Liver proteome of wild-type and Acod1-knockout mice fed normal chow or a high-fat diet

ACOD1 (aconitate decarboxylase 1) diverts cis-aconitate from the TCA cycle to make itaconate, an immunoregulatory metabolite usually regarded as protective. Wild-type and Acod1-knockout mice were fed either standard chow or a high-fat diet, a common model of obesity and fatty liver. Contrary to that protective view, Acod1 loss protected the mice against diet-induced obesity and liver steatosis. Whole livers were then analysed by label-free proteomics with spectral counting.

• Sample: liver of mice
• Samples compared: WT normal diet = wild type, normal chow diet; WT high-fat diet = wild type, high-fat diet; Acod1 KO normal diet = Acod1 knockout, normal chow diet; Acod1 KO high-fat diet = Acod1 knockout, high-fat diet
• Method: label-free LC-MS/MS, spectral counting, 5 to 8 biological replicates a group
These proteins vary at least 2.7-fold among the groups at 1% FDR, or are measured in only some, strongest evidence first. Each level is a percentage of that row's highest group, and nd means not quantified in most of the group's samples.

• Fam114a1 – Protein Noxp20 [WT normal diet = 34, WT high-fat diet = 100, Acod1 KO normal diet = 16, Acod1 KO high-fat diet = 71]
• Apoa4 – Apolipoprotein A-IV [WT normal diet = 16, WT high-fat diet = 100, Acod1 KO normal diet = 25, Acod1 KO high-fat diet = 71]
• Cyp2c70 – Cytochrome P450 2C70 [WT normal diet = 100, WT high-fat diet = 29, Acod1 KO normal diet = 98, Acod1 KO high-fat diet = 58]
• Cyp3a11 – Cytochrome P450 3A11 [WT normal diet = 80, WT high-fat diet = 40, Acod1 KO normal diet = 100, Acod1 KO high-fat diet = 21]
• Nsdhl – Sterol-4-alpha-carboxylate 3-dehydrogenase, decarboxylating [WT normal diet = 81, WT high-fat diet = 27, Acod1 KO normal diet = 100, Acod1 KO high-fat diet = 24]
• Fn1 – Fibronectin [WT normal diet = 34, WT high-fat diet = 100, Acod1 KO normal diet = 37, Acod1 KO high-fat diet = 52]
• Cyp4a12a – Cytochrome P450 4A12A [WT normal diet = 100, WT high-fat diet = 35, Acod1 KO normal diet = 83, Acod1 KO high-fat diet = 59]

Most of the variable proteins separate the two diets rather than the two genotypes. Apolipoprotein A-IV, fibronectin and Fam114a1 are highest in high-fat-fed livers. Several cytochromes P450 (Cyp2c70, Cyp3a11, Cyp4a12a) and the cholesterol-synthesis enzyme Nsdhl are lower on the high-fat diet in both genotypes.